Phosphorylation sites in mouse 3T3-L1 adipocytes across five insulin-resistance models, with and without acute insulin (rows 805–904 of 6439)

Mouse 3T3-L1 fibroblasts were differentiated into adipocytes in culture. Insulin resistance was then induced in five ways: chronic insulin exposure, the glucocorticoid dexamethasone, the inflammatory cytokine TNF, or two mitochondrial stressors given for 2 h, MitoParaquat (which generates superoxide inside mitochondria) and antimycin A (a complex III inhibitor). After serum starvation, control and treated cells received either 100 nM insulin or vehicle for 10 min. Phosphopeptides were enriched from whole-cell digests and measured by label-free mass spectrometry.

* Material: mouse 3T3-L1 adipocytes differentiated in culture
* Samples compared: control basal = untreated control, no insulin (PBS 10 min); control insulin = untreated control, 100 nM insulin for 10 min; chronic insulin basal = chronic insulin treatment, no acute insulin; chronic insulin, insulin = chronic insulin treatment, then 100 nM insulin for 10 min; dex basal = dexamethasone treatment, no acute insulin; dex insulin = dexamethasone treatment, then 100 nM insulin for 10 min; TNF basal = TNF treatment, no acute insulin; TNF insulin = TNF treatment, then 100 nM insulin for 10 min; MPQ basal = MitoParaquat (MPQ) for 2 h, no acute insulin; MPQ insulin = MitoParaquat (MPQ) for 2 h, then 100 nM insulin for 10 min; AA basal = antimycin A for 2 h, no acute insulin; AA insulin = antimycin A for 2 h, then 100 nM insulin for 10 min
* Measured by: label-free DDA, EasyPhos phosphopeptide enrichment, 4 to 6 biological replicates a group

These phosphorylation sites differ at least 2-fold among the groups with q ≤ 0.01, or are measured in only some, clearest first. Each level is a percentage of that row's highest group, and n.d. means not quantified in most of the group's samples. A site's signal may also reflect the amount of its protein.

| gene name | residue | protein id | protein | control basal | control insulin | chronic insulin basal | chronic insulin, insulin | dex basal | dex insulin | TNF basal | TNF insulin | MPQ basal | MPQ insulin | AA basal | AA insulin |
| --- | --- | --- | --- | --- | --- | --- | --- | --- | --- | --- | --- | --- | --- | --- | --- |
| Raf1 | S642 | Q99N57 | RAF proto-oncogene serine/threonine-protein kinase | 11 | 100 | n.d. | 16 | 5 | 28 | 9 | 37 | 10 | 72 | n.d. | 41 |
| Nek9 | T333 | Q8K1R7 | Serine/threonine-protein kinase Nek9 | 15 | 97 | n.d. | 12 | 7 | 68 | 6 | 51 | 7 | 100 | 9 | 82 |
| Unc119 | S39 | Q9Z2R6 | Protein unc-119 homolog A | 63 | 74 | 96 | 100 | 19 | 23 | 45 | 47 | 54 | 62 | 57 | 51 |
| Dbnl | T299 | Q62418 | Drebrin-like protein | 22 | 17 | 26 | 18 | 100 | 55 | 43 | 33 | 22 | 16 | 21 | 12 |
| Ahnak | S4238 | E9Q616 | AHNAK nucleoprotein | n.d. | n.d. | n.d. | 13 | 57 | 22 | n.d. | 9 | 15 | 8 | 100 | 54 |
| Sh3pxd2a | S808 | O89032 | SH3 and PX domain-containing protein 2A | 67 | 3 | 19 | n.d. | 83 | n.d. | 100 | n.d. | 86 | n.d. | 19 | 2 |
| Ndrg1 | T356 | Q62433 | Protein NDRG1 | n.d. | 44 | 4 | 63 | 5 | 100 | 12 | 47 | n.d. | n.d. | n.d. | 44 |
| Kat6a | S1249 | Q8BZ21 | Histone acetyltransferase KAT6A | 47 | 35 | 3 | 18 | 100 | 41 | 46 | 70 | 66 | 56 | 50 | 35 |
| Map1a | S644 | Q9QYR6 | Microtubule-associated protein 1A | 50 | 49 | 91 | 100 | 20 | 21 | 58 | 54 | 61 | 58 | 71 | 62 |
| Ccdc88a | S1588 | Q5SNZ0 | Girdin | 40 | 91 | 54 | 77 | 22 | 45 | 50 | 100 | 34 | 87 | 34 | 61 |
| Tenm4 | S199 | Q3UHK6 | Teneurin-4 | 72 | 65 | 47 | 31 | 10 | 10 | 90 | 100 | 83 | 80 | 62 | 75 |
| Birc2 | S153 | Q62210 | Baculoviral IAP repeat-containing protein 2 | 11 | 84 | 24 | 68 | n.d. | 100 | 9 | 99 | n.d. | 84 | 8 | 44 |
| Cdc42bpa | S1659 | Q3UU96 | Serine/threonine-protein kinase MRCK alpha | 24 | 26 | 100 | 60 | 3 | 4 | 20 | 8 | 46 | 10 | 36 | 22 |
| Phactr4 | S174 | Q501J7 | Phosphatase and actin regulator 4 | 17 | 35 | 48 | 100 | 26 | 57 | 49 | 86 | 14 | 34 | 8 | 25 |
| Maged2 | S191 | Q9ER67 | Melanoma-associated antigen D1 | 67 | 72 | 59 | 56 | 17 | 18 | 84 | 100 | 63 | 54 | 63 | 61 |
| Hivep2 | S169 | Q3UHF7 | Transcription factor HIVEP2 | 86 | 89 | 86 | 80 | 32 | 18 | 96 | 82 | 100 | 84 | 62 | 60 |
| Steap3 | S17 | Q8CI59 | Metalloreductase STEAP3 | 90 | 85 | 59 | 49 | 20 | 20 | 79 | 100 | 89 | 82 | 94 | 90 |
| Gphn | S188 | Q8BUV3 | Gephyrin | 34 | 88 | 47 | 56 | 45 | 100 | 30 | 52 | 26 | 64 | 19 | 43 |
| Sh3pxd2a | S812 | O89032 | SH3 and PX domain-containing protein 2A | 69 | 30 | 39 | 27 | 100 | 58 | 53 | 27 | 64 | 28 | 45 | 26 |
| Spp1 | T170 | P10923 | Osteopontin | 17 | 14 | 27 | 19 | 2 | 4 | 100 | 43 | 19 | 21 | 18 | 15 |
| Arhgap29 | S1149 | Q8CGF1 | Rho GTPase-activating protein 29 | 19 | 100 | 6 | 22 | 18 | 49 | 21 | 41 | 26 | 61 | n.d. | 52 |
| Dmxl2 | S1152 | Q8BPN8 | DmX-like protein 2 | 15 | 15 | n.d. | n.d. | 33 | 25 | n.d. | 13 | 11 | n.d. | 97 | 100 |
| Plpp3 | S19 | Q99JY8 | Phospholipid phosphatase 3 | 46 | 38 | 49 | 43 | 16 | 17 | 67 | 100 | 46 | 37 | 39 | 42 |
| Pdha1 | S300 | P35486 | Pyruvate dehydrogenase E1 component subunit alpha, somatic form, mitochondrial | 27 | 17 | 21 | 16 | 100 | 97 | 25 | 19 | 23 | 19 | 19 | 15 |
| Synpo | S258 | Q8CC35 | Synaptopodin | 65 | 65 | 89 | 86 | 11 | n.d. | 95 | 100 | 73 | 66 | 68 | 84 |
| Dclk1 | S307 | Q9JLM8 | Serine/threonine-protein kinase DCLK1 | 33 | 30 | 59 | 61 | 25 | 23 | 98 | 100 | 29 | 28 | 30 | 32 |
| Pdpk1 | S43 | Q9Z2A0 | 3-phosphoinositide-dependent protein kinase 1 | 6 | 100 | 7 | 46 | n.d. | 54 | 5 | 41 | 4 | 46 | n.d. | 53 |
| Bmi1 | S314 | P25916 | Polycomb complex protein BMI-1 | 7 | 63 | 8 | 18 | 16 | 100 | 11 | 39 | 9 | 71 | 16 | 37 |
| Dcaf6 | S336 | Q9DC22 | DDB1- and CUL4-associated factor 6 | 25 | 77 | 23 | 18 | 31 | 100 | 19 | 37 | 21 | 64 | 25 | 50 |
| Slc25a4 | S42 | P48962 | ADP/ATP translocase 1 | 45 | 25 | 18 | 13 | 50 | 53 | 19 | 17 | 35 | 23 | 88 | 100 |
| Vim | S29 | P20152 | Vimentin | 21 | 18 | 23 | 25 | 55 | 48 | 33 | 31 | 20 | 19 | 100 | 92 |
| Pnpla6 | S433 | Q3TRM4 | Patatin-like phospholipase domain-containing protein 6 | 31 | 31 | 32 | 25 | 18 | 12 | 13 | 14 | 32 | 27 | 100 | 82 |
| Syde2 | S1203 | E9PUP1 | Synapse defective 1, Rho GTPase, homolog 2 (C. elegans) | 13 | 37 | 14 | 13 | 24 | 100 | 10 | 22 | 11 | 38 | 17 | 30 |
| Larp4b | S400 | Q6A0A2 | La-related protein 4B | 15 | 82 | 16 | 37 | 23 | 100 | 26 | 63 | 16 | 86 | n.d. | 44 |
| Phka1 | S759 | P18826 | Phosphorylase b kinase regulatory subunit alpha, skeletal muscle isoform | n.d. | n.d. | n.d. | 12 | 15 | 18 | n.d. | n.d. | 7 | n.d. | 85 | 100 |
| Dab2 | S727 | P98078 | Disabled homolog 2 | n.d. | 20 | 20 | 25 | 100 | 97 | 31 | 30 | 16 | 17 | 17 | 12 |
| Lsp1 | S168 | P19973 | Lymphocyte-specific protein 1 | 65 | 45 | 47 | 56 | 16 | 20 | 31 | 30 | 97 | 88 | 100 | 92 |
| Bicc1 | S635 | Q99MQ1 | Protein bicaudal C homolog 1 | 57 | 62 | 44 | 46 | 16 | 16 | 100 | 99 | 50 | 47 | 55 | 54 |
| Sh3pxd2a | S1047 | O89032 | SH3 and PX domain-containing protein 2A | 38 | 86 | 22 | 27 | 39 | 100 | 37 | 54 | 35 | 81 | 45 | 59 |
| Asxl2 | S590 | Q8BZ32 | Putative Polycomb group protein ASXL2 | 6 | 100 | n.d. | 35 | n.d. | 95 | 12 | 56 | n.d. | 95 | n.d. | 43 |
| Bod1l | S1470 | E9Q6J5 | Biorientation of chromosomes in cell division protein 1-like 1 | 8 | 87 | n.d. | 5 | 6 | 88 | 5 | 64 | 5 | 100 | 9 | 70 |
| Tns1 | S1126 | E9Q0S6 | Tensin-1 | 40 | 83 | 41 | 47 | 54 | 100 | 33 | 51 | 32 | 71 | 29 | 48 |
| Yap1 | S367 | P46938 | Transcriptional coactivator YAP1 | n.d. | 4 | n.d. | n.d. | 24 | 39 | 10 | n.d. | 5 | n.d. | 100 | 90 |
| Setd1a | S1176 | E9PYH6 | Histone-lysine N-methyltransferase SETD1A | n.d. | 98 | n.d. | 16 | n.d. | 82 | n.d. | 60 | n.d. | 100 | 11 | 46 |
| Ptma | S2 | P26350 | Prothymosin alpha | 29 | 23 | 18 | 18 | 33 | 28 | 100 | 83 | 18 | 19 | 21 | 14 |
| Eif4b | T506 | Q8BGD9 | Eukaryotic translation initiation factor 4B | 17 | 21 | 13 | 9 | 100 | 57 | 17 | 13 | 12 | 9 | 15 | 7 |
| Mast4 | S2517 | Q811L6 | Microtubule-associated serine/threonine-protein kinase 4 | 24 | 48 | 16 | 39 | 67 | 100 | 24 | 45 | 23 | 56 | 49 | 80 |
| Cobll1 | S897 | Q3UMF0 | Cordon-bleu protein-like 1 | 28 | 43 | 62 | 67 | 84 | 100 | 33 | 36 | 27 | 40 | 22 | 31 |
| Pdha1 | S293 | P35486 | Pyruvate dehydrogenase E1 component subunit alpha, somatic form, mitochondrial | 27 | 17 | 22 | 16 | 100 | 98 | 25 | 19 | 24 | 19 | 19 | 15 |
| Phldb2 | S411 | Q8K1N2 | Pleckstrin homology-like domain family B member 2 | 63 | 57 | 49 | 54 | 26 | 17 | 100 | 89 | 53 | 59 | 48 | 57 |
| Yju2b | S300 | Q9D516 | Probable splicing factor YJU2B | 20 | 94 | 17 | 31 | 24 | 100 | 43 | 80 | 12 | 84 | 25 | 66 |
| Mcm2 | S27 | P97310 | DNA replication licensing factor MCM2 | 45 | 34 | 26 | 27 | 27 | 20 | 91 | 100 | 43 | 32 | 38 | 36 |
| Acaca | S1215 | Q5SWU9 | Acetyl-CoA carboxylase 1 | 6 | 12 | 8 | 6 | 26 | 13 | 6 | 7 | 5 | 10 | 100 | 93 |
| Irf2bp2 | T375 | E9Q1P8 | Interferon regulatory factor 2-binding protein 2 | 3 | 44 | n.d. | 6 | 5 | 100 | 3 | 31 | 4 | 70 | 13 | 43 |
| Maged1 | S166 | Q9QYH6 | Melanoma-associated antigen D1 | 9 | 100 | 11 | 74 | 4 | 75 | 63 | 79 | 48 | 95 | 55 | 98 |
| Rfx1 | T168 | P48377 | MHC class II regulatory factor RFX1 | n.d. | 72 | n.d. | 7 | n.d. | 100 | n.d. | 32 | n.d. | 65 | n.d. | 49 |
| Eepd1 | S19 | Q3TGW2 | Endonuclease/exonuclease/phosphatase family domain-containing protein 1 | 27 | 18 | 19 | 7 | 38 | 27 | 15 | 9 | 23 | 10 | 100 | 90 |
| Ap4e1 | S851 | Q80V94 | AP-4 complex subunit epsilon-1 | n.d. | 100 | n.d. | 20 | n.d. | 72 | n.d. | 50 | 9 | 92 | 28 | 87 |
| Gphn | S194 | Q8BUV3 | Gephyrin | 35 | 85 | 47 | 57 | 45 | 100 | 31 | 52 | 27 | 63 | 20 | 43 |
| Layn | S286 | Q8C351 | Layilin | 19 | 17 | 66 | 88 | 39 | 31 | 100 | 90 | 26 | 19 | 30 | 19 |
| Sp100 | S314 | O35892 | Nuclear autoantigen Sp-100 | 8 | n.d. | n.d. | 11 | n.d. | n.d. | 100 | 91 | 10 | n.d. | n.d. | n.d. |
| Rgcc | T111 | Q9DBX1 | Regulator of cell cycle RGCC | 5 | 100 | n.d. | n.d. | 12 | n.d. | 6 | 33 | 2 | 51 | n.d. | 48 |
| Ttc28 | S2370 | Q80XJ3 | Tetratricopeptide repeat protein 28 | 84 | 91 | 45 | 60 | n.d. | 21 | 100 | 95 | 72 | 97 | 70 | 65 |
| Zbp1 | S384 | Q9QY24 | Z-DNA-binding protein 1 | n.d. | n.d. | 5 | n.d. | n.d. | n.d. | 100 | 92 | n.d. | n.d. | n.d. | n.d. |
| Ppp1r18 | S208 | Q8BQ30 | Phostensin | 36 | 36 | 47 | 54 | 23 | 16 | 100 | 89 | 29 | 30 | 30 | 25 |
| Fkbp15 | S317 | Q6P9Q6 | FK506-binding protein 15 | 94 | 12 | 44 | 26 | 42 | 11 | 100 | 27 | 93 | 15 | 74 | 21 |
| Irs2 | S385 | P81122 | Insulin receptor substrate 2 | 27 | 100 | 15 | 58 | 26 | 92 | 14 | 58 | 37 | 94 | 7 | 53 |
| Ndrg2 | T348 | Q9QYG0 | Protein NDRG2 | 4 | 12 | 8 | 12 | 16 | 100 | 8 | 14 | 7 | 19 | 2 | 16 |
| Kmt2d | S2231 | Q6PDK2 | Histone-lysine N-methyltransferase 2D | 36 | 82 | 34 | 50 | 45 | 100 | 41 | 80 | 35 | 91 | 25 | 52 |
| Tcf12 | S583 | Q61286 | Transcription factor 12 | 29 | 83 | 30 | 64 | 30 | 74 | 33 | 77 | 29 | 100 | 39 | 64 |
| Lpin1 | S285 | Q91ZP3 | Phosphatidate phosphatase LPIN1 | 37 | 34 | 31 | 28 | 100 | 98 | 23 | 23 | 37 | 33 | 35 | 35 |
| Bud13 | S248 | Q8R149 | BUD13 homolog | 56 | 60 | 52 | 37 | 100 | 96 | 21 | 22 | 59 | 52 | 63 | 61 |
| Phf2 | S701 | Q9WTU0 | Lysine-specific demethylase PHF2 | 39 | 75 | n.d. | 5 | 50 | 100 | 20 | 57 | n.d. | 42 | 18 | 69 |
| Synpo | S375 | Q8CC35 | Synaptopodin | 51 | 43 | 60 | 64 | 15 | 15 | 100 | 98 | 61 | 66 | 62 | 65 |
| Micall2 | S766 | Q3TN34 | MICAL-like protein 2 | 26 | 23 | 36 | 42 | 7 | 5 | 100 | 70 | 34 | 26 | 24 | 22 |
| Fyco1 | S1302 | Q8VDC1 | FYVE and coiled-coil domain-containing protein 1 | 100 | 82 | 40 | n.d. | n.d. | 9 | 78 | 79 | 86 | 65 | 84 | 76 |
| Map4 | S798 | P27546 | Microtubule-associated protein 4 | 33 | 27 | 38 | 43 | 20 | 20 | 100 | 76 | 39 | 37 | 31 | 27 |
| Epb41 | S678 | P48193 | Protein 4.1 | n.d. | 57 | n.d. | 9 | 34 | 100 | n.d. | 30 | n.d. | 61 | 10 | 71 |
| Slc9a1 | S801 | Q61165 | Sodium/hydrogen exchanger 1 | 17 | 100 | 9 | 18 | 23 | 58 | 8 | 62 | 13 | 78 | 24 | 72 |
| Znf318 | S557 | Q99PP2 | Zinc finger protein 318 | 26 | 93 | 24 | 28 | 42 | 85 | 35 | 71 | 28 | 100 | 35 | 71 |
| Glyr1 | S130 | Q922P9 | Cytokine-like nuclear factor N-PAC | 28 | 72 | 13 | 6 | 55 | 100 | 14 | 37 | 16 | 54 | 15 | 48 |
| Dock4 | S1759 | P59764 | Dedicator of cytokinesis protein 4 | 100 | 90 | 50 | 41 | 32 | 20 | 62 | 58 | 94 | 76 | 88 | 78 |
| Ahnak | T719 | E9Q616 | AHNAK nucleoprotein | 23 | 11 | 21 | 21 | n.d. | n.d. | 89 | 100 | 21 | 17 | 18 | 6 |
| Sfr1 | S141 | Q8BP27 | Swi5-dependent recombination DNA repair protein 1 homolog | n.d. | 65 | n.d. | 10 | n.d. | 75 | n.d. | 51 | n.d. | 100 | 8 | 54 |
| Slc38a4 | S49 | Q8R1S9 | Sodium-coupled neutral amino acid transporter 4 | 40 | 34 | 15 | 23 | 14 | 15 | 78 | 100 | 29 | 31 | 32 | 35 |
| Arhgap5 | S968 | P97393 | Rho GTPase-activating protein 5 | 29 | 100 | 18 | 22 | 10 | 48 | 13 | 44 | 25 | 73 | 17 | 58 |
| Pcdh1 | S962 | Q8CFX3 | Protocadherin 1 | 83 | 75 | 100 | 100 | 25 | 22 | 81 | 73 | 94 | 91 | 95 | 85 |
| Cycs | Y98 | P62897 | Cytochrome c, somatic | 41 | 44 | 90 | 100 | 64 | 80 | 18 | 16 | 57 | 58 | 51 | 44 |
| Trio | S2462 | Q0KL02 | Triple functional domain protein | 11 | 100 | 13 | 38 | 6 | 57 | 4 | 62 | 19 | 65 | 11 | 50 |
| Gng12 | S26 | Q9DAS9 | Guanine nucleotide-binding protein G(I)/G(S)/G(O) subunit gamma-12 | 47 | 42 | 49 | 53 | 28 | 25 | 100 | 89 | 47 | 48 | 50 | 46 |
| Dpysl3 | T509 | Q62188 | Dihydropyrimidinase-related protein 3 | 87 | 68 | 100 | 91 | 18 | 13 | 70 | 56 | 90 | 72 | 70 | 62 |
| Pml | S404 | Q60953 | Protein PML | 43 | 44 | 38 | 45 | 20 | 18 | 91 | 100 | 47 | 44 | 40 | 42 |
| Bin1 | S324 | O08539 | Myc box-dependent-interacting protein 1 | 49 | 36 | 69 | 78 | 23 | 19 | 100 | 87 | 43 | 44 | 44 | 39 |
| Cavin1 | S171 | O54724 | Caveolae-associated protein 1 | 22 | 19 | 7 | 3 | 100 | 81 | 21 | 14 | 19 | 18 | 23 | 21 |
| Egfr | T695 | Q01279 | Epidermal growth factor receptor | 24 | 69 | 6 | 22 | 9 | 50 | 19 | 100 | 21 | 61 | 13 | 40 |
| Ankrd55 | S474 | Q8BLD6 | Ankyrin repeat domain-containing protein 55 | 11 | 8 | 35 | 25 | 9 | n.d. | 100 | 85 | 25 | n.d. | 26 | 18 |
| Zmynd8 | S553 | A2A484 | Zinc finger, MYND-type containing 8 | 44 | 100 | 23 | 26 | 53 | 91 | 60 | 90 | 36 | 80 | 31 | 53 |
| Eepd1 | S25 | Q3TGW2 | Endonuclease/exonuclease/phosphatase family domain-containing protein 1 | 100 | 26 | 54 | 16 | 77 | 35 | 58 | 15 | 98 | 25 | 90 | 47 |
| Chchd3 | S58 | Q9CRB9 | MICOS complex subunit Mic19 | 45 | 34 | 20 | 20 | 32 | 31 | 100 | 85 | 47 | 47 | 45 | 36 |
| Irf9 | S393 | Q61179 | Interferon regulatory factor 9 | 52 | 51 | 45 | 53 | n.d. | 15 | 100 | 91 | 51 | 54 | 49 | 43 |